## Escherichia coli K-12 proteome over the first 90 minutes of outgrowth from stationary phase in LB [1-295 of 887]

Overnight stationary-phase cultures of E. coli K-12 were diluted into fresh LB at 37 °C and sampled at intervals up to 90 minutes as the cells resumed growth. Leaving stationary phase requires a shift in protein allocation, from stress-survival factors towards ribosomes and translation machinery, and later towards cell-envelope synthesis. Proteins were quantified by label-free precursor peak areas.

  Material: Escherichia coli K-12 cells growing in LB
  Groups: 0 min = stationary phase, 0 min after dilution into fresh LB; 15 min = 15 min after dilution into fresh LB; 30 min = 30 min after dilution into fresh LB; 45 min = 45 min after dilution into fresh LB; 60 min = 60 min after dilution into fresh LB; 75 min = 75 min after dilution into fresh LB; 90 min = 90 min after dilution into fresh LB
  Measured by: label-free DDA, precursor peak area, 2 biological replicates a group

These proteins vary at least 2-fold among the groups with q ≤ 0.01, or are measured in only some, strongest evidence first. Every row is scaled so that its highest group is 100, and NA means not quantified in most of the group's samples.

gene_name	0 min	15 min	30 min	45 min	60 min	75 min	90 min
rph	<1	4	14	27	65	98	100
rpoS	100	34	9	3	2	2	<1
rmf	100	34	<1	<1	<1	<1	2
rhlE	<1	34	64	74	82	100	81
yciG	100	47	15	7	2	<1	<1
fis	1	2	10	18	40	59	100
fiu	1	2	2	4	22	52	100
mreC	<1	1	7	15	33	33	100
rlhA	<1	7	23	47	75	81	100
ftsK	<1	3	6	18	38	61	100
deaD	2	53	82	89	90	100	91
ymdF	100	37	13	5	1	<1	NA
cspA	2	39	72	100	80	58	36
cirA	2	9	12	26	63	89	100
mltA	3	2	8	13	31	44	100
fhuA	7	8	12	29	60	77	100
mnmG	4	9	14	29	56	70	100
trhO	NA	3	16	22	53	68	100
hybA	100	94	71	44	30	18	4
trpGD	100	93	73	54	26	25	2
ttcA	2	6	17	27	50	63	100
gcvH	100	50	20	11	4	<1	NA
rsxC	6	12	32	53	72	81	100
ttdB	100	84	80	35	14	12	1
bolA	100	90	90	18	20	<1	<1
dinI	NA	NA	1	9	17	42	100
yegD	NA	4	42	68	100	91	75
pcnB	4	8	13	25	50	63	100
sbmC	100	88	65	43	13	6	2
yebG	NA	1	13	17	34	59	100
iscA	6	15	25	33	46	66	100
suhB	9	23	57	64	90	96	100
tonB	6	8	16	27	41	52	100
osmE	97	88	100	77	58	39	5
ycaO	7	19	49	79	92	100	94
rlmG	5	9	21	27	49	64	100
topB	2	3	3	8	24	40	100
thiI	7	10	21	32	49	55	100
fepA	7	9	9	14	34	53	100
narI	98	100	84	59	21	11	2
accB	7	6	10	16	35	61	100
plaP	7	7	23	43	65	73	100
yedP	100	78	65	40	19	6	5
yebV	100	86	69	40	11	20	4
cyoB	98	100	72	39	33	27	2
uspG	100	70	71	44	14	15	3
prpE	100	94	72	57	38	26	8
pqqU	NA	3	6	6	22	23	100
hcxB	100	65	27	18	6	9	3
pdxI	100	80	66	41	27	23	6
fadD	97	97	100	66	38	43	2
ybaA	100	96	76	46	14	12	4
rplK	7	8	14	19	40	51	100
yceF	100	81	86	45	23	4	2
hyaA	81	100	87	79	64	27	4
rplO	8	9	19	27	45	72	100
miaB	11	15	32	47	67	80	100
rlmN	4	7	46	53	72	75	100
nuoI	97	100	98	70	40	24	9
ybjX	5	9	36	62	93	100	54
pncB	NA	5	13	28	51	66	100
yhcN	NA	NA	NA	4	37	83	100
ilvB	100	87	70	49	26	19	9
cpxR	100	95	80	54	35	25	8
cysI	100	79	49	29	12	8	5
mtlD	100	83	68	36	22	12	4
yiaD	10	11	12	17	32	49	100
pflA	100	94	81	39	28	18	3
udk	9	12	19	32	53	66	100
fecA	12	17	20	23	45	81	100
pepE	100	99	76	64	36	34	2
patZ	100	68	77	43	25	14	3
rimO	10	15	47	75	75	88	100
secG	7	9	15	20	38	56	100
gltI	100	96	81	56	34	26	9
emrA	8	10	9	13	34	48	100
fhuC	NA	3	9	56	74	100	86
glyQ	7	9	14	17	42	44	100
rpsK	14	14	25	36	61	81	100
ygfK	60	33	100	84	100	93	4
truC	6	10	18	28	52	66	100
yhbW	90	94	100	63	48	35	7
ribB	12	18	31	58	74	80	100
hdeA	100	78	82	61	31	36	7
ndh	10	14	33	58	85	100	90
rnhB	NA	4	20	46	71	100	82
gatA	100	79	61	40	15	14	5
yohF	100	94	81	38	15	11	4
yibQ	NA	13	3	26	42	64	100
garL	89	100	87	72	50	37	10
gatZ	100	85	80	53	32	25	10
thiD	7	11	20	34	57	54	100
tolA	9	13	17	24	46	56	100
dusC	4	5	15	16	51	59	100
nemA	14	12	29	47	70	100	99
ydiJ	73	100	57	64	44	46	6
glpF	78	100	89	73	25	7	5
rlmI	11	13	21	32	52	56	100
ygaM	91	100	89	71	47	36	11
rpsH	12	13	19	28	50	60	100
pyrE	NA	6	14	21	43	99	100
fhuD	NA	8	5	8	45	62	100
rpsE	12	13	21	31	52	67	100
uvrY	11	8	19	30	48	53	100
ispU	10	12	20	21	40	50	100
trpB	100	96	81	60	42	32	12
aldB	100	80	61	49	32	21	12
rplA	12	14	22	30	48	65	100
narH	100	99	82	67	49	39	14
efeO	15	13	13	19	47	80	100
rsmA	12	14	22	28	47	55	100
rlmD	8	3	13	26	42	76	100
gcd	12	16	14	13	51	69	100
sdaC	14	14	14	18	25	38	100
gltA	100	79	66	43	25	20	12
fbp	100	71	57	28	14	16	9
rpsL	10	11	18	26	41	61	100
rsxG	4	15	42	46	76	73	100
dmsB	100	98	91	68	37	27	9
ynfG	92	99	100	40	16	13	5
gudD	100	91	70	57	30	15	9
pstB	11	23	89	100	89	77	61
yrbL	8	12	6	7	17	37	100
tsaC	16	11	21	28	41	68	100
trpC	100	95	83	63	39	28	10
purB	14	16	26	37	60	64	100
ppsR	94	100	84	49	13	9	6
fecE	6	8	6	6	24	46	100
ygeY	100	91	58	52	51	21	5
secF	13	19	30	32	58	66	100
purE	6	7	10	20	36	58	100
hscA	16	20	33	48	74	88	100
tnaA	100	88	79	62	39	31	16
mtfA	100	96	74	49	12	6	5
rluB	14	32	49	55	62	74	100
ilvC	100	75	70	54	30	42	8
wecB	15	18	21	30	52	70	100
ratA	10	13	18	19	43	52	100
lsrB	100	100	74	70	47	38	14
entC	13	15	9	25	45	62	100
rpmJ	3	6	7	11	17	30	100
araF	100	91	88	78	59	45	15
yecA	100	84	78	57	45	32	12
mltG	9	12	16	35	63	70	100
aroC	73	100	74	59	43	43	9
purH	12	19	22	33	48	73	100
sdaB	9	6	6	7	24	45	100
dusB	NA	5	49	78	80	100	92
ykgF	100	100	83	55	45	26	8
aroK	15	16	24	28	42	71	100
narG	100	100	77	62	48	32	17
recJ	8	16	37	46	61	100	11
rpe	100	91	65	40	13	19	5
apbE	5	18	NA	NA	18	23	100
pliG	100	82	77	52	26	17	7
pyrF	10	13	30	41	49	60	100
exbB	15	26	40	54	74	86	100
rpsO	15	16	20	25	44	63	100
fadL	14	18	25	38	63	68	100
metL	15	19	29	43	64	89	100
glgC	91	100	58	41	23	20	13
yihD	100	75	49	13	5	3	3
rplL	15	17	23	38	63	87	100
acs	100	94	86	66	50	40	16
queA	9	26	32	46	64	93	100
rihC	100	80	87	60	41	38	6
flgI	13	18	19	32	49	52	100
potA	13	17	36	42	63	70	100
ysgA	100	58	35	31	23	18	3
feoB	NA	6	6	41	67	100	87
uspE	100	95	77	57	42	34	16
yihI	13	12	23	34	56	82	100
rplF	18	22	27	38	55	67	100
mprA	17	15	13	16	27	45	100
nrfA	100	99	88	58	30	28	10
dbpA	10	23	84	95	100	65	72
dedD	12	12	20	31	43	63	100
dtpA	10	17	22	29	53	73	100
tcyJ	100	82	72	74	58	40	18
patD	99	100	81	76	41	32	14
aas	13	20	6	59	69	89	100
nrdA	19	20	78	96	100	98	70
mrcA	17	33	44	60	69	71	100
typA	19	29	52	67	85	97	100
yghU	100	97	98	79	48	38	15
cheY	100	51	38	29	9	11	6
ampH	20	6	39	55	35	62	100
yeaG	100	88	75	64	51	38	19
rplQ	19	24	34	45	61	90	100
sthA	100	85	76	56	32	27	15
azoR	100	47	71	47	31	35	4
dtd	100	64	39	25	8	7	8
dppA	100	94	75	61	43	31	19
wecG	12	12	15	26	47	54	100
alaC	100	74	71	63	58	62	8
gpt	15	19	21	31	58	69	100
alr	11	17	11	19	52	67	100
pyrD	14	21	34	36	59	84	100
stpA	18	16	16	21	43	80	100
flgD	NA	4	NA	4	5	NA	100
rpmC	16	15	20	32	61	92	100
gcvP	100	89	72	63	48	36	18
mscK	14	27	40	58	66	74	100
mlaD	18	24	29	37	49	65	100
yaiA	100	68	63	45	29	25	12
ygiQ	16	24	51	68	86	90	100
ycaC	93	100	77	58	33	26	15
tolQ	6	5	9	7	8	6	100
dadA	100	86	71	47	32	25	20
waaQ	8	14	16	28	57	55	100
iscU	20	29	44	55	68	99	100
dnaA	19	24	32	47	63	85	100
btuR	20	13	5	100	6	6	91
gntR	9	15	17	23	46	52	100
secD	18	23	36	49	73	87	100
gabT	96	100	95	73	51	43	21
ygiS	73	100	56	60	36	24	4
yojI	NA	NA	6	39	75	100	87
narK	100	75	33	26	17	9	8
murG	15	16	22	24	40	47	100
proQ	18	23	38	49	89	100	90
pyrI	98	100	87	63	43	39	14
ycfH	22	7	41	31	65	100	42
cmoA	19	27	49	69	90	100	95
aceB	100	99	81	64	46	33	22
tolC	19	20	33	47	58	77	100
aceA	100	93	78	67	45	37	20
cedA	16	13	15	43	44	74	100
uspD	100	98	51	38	21	21	7
fnr	16	29	43	47	64	74	100
yaeH	100	85	73	57	39	31	18
ydiY	4	NA	17	26	59	100	64
yciI	100	79	72	32	15	25	8
ymdB	100	71	60	51	21	23	6
talA	100	88	78	65	49	43	22
ydcL	99	100	71	66	48	35	18
cyaY	100	91	75	72	66	67	11
prpB	100	98	94	65	40	30	15
trpE	100	96	85	64	42	31	18
rho	23	25	36	47	65	80	100
narZ	100	90	82	53	32	31	10
yccJ	100	68	42	27	14	21	7
mtlA	95	100	80	62	38	24	17
ivy	100	86	57	48	31	33	17
rfbD	20	21	28	39	60	77	100
fadB	100	90	85	64	37	25	15
rapA	21	19	41	55	80	100	99
serB	14	22	20	32	45	66	100
ade	7	12	11	13	35	56	100
ykfB	96	100	92	76	54	47	11
fucO	100	80	59	54	33	23	13
ybaB	19	14	22	28	49	63	100
prpD	89	100	76	53	42	37	17
garD	100	82	63	59	54	35	12
gcvT	100	95	78	62	40	29	18
acpP	19	13	21	27	37	74	100
lsrF	100	92	87	61	45	35	21
dmsA	87	100	90	74	66	50	21
mdtF	100	81	84	77	63	33	16
astC	100	92	67	60	31	25	14
kdsD	95	100	75	47	8	12	NA
ompW	100	73	58	48	29	26	10
btuF	9	15	26	31	54	70	100
cysP	100	92	72	61	45	36	21
apt	16	20	37	48	58	73	100
yqgF	10	14	15	16	15	21	100
yfaZ	13	11	20	27	40	60	100
rplC	22	25	35	44	62	83	100
atpH	23	20	24	30	47	67	100
glpQ	100	92	88	76	56	48	23
pepA	100	83	73	54	31	23	12
rplI	25	25	35	44	68	81	100
rplN	24	27	38	46	72	83	100
yhhW	100	93	100	70	61	48	16
uspA	100	98	72	64	52	41	18
cpdB	100	98	87	75	46	38	20
glaH	100	93	76	54	44	28	23
ybaY	100	60	78	70	20	22	13
cyaA	7	13	25	26	40	50	100
rpsJ	26	25	35	46	67	85	100
yniA	100	78	54	33	17	20	13
fabG	24	26	34	39	55	66	100
hscB	11	13	21	38	53	100	82
tatB	10	9	14	18	32	52	100
trmB	22	25	32	35	61	57	100
accC	24	27	39	51	83	97	100
tdcE	100	100	82	64	55	42	23
lolC	11	17	19	28	45	55	100
ybeD	96	79	100	92	69	65	13
murC	21	23	36	39	57	73	100
mreB	24	28	35	46	69	82	100
wbbI	10	13	27	50	61	84	100
yccX	100	82	68	49	36	23	19
hpf	100	87	70	28	20	36	8
diaA	9	NA	NA	9	58	72	100

Stationary-phase proteins such as the sigma factor RpoS, ribosome modulation factor Rmf and YciG fall sharply within the first 15–30 minutes. The nucleoid protein Fis and several tRNA-modifying enzymes climb steadily, and the cold shock protein CspA rises transiently and peaks around 45 minutes, a pattern typical of dilution into fresh medium. Outer-membrane iron-siderophore receptors (Fiu, CirA, FhuA) and the cell-shape protein MreC increase mainly at the later time points.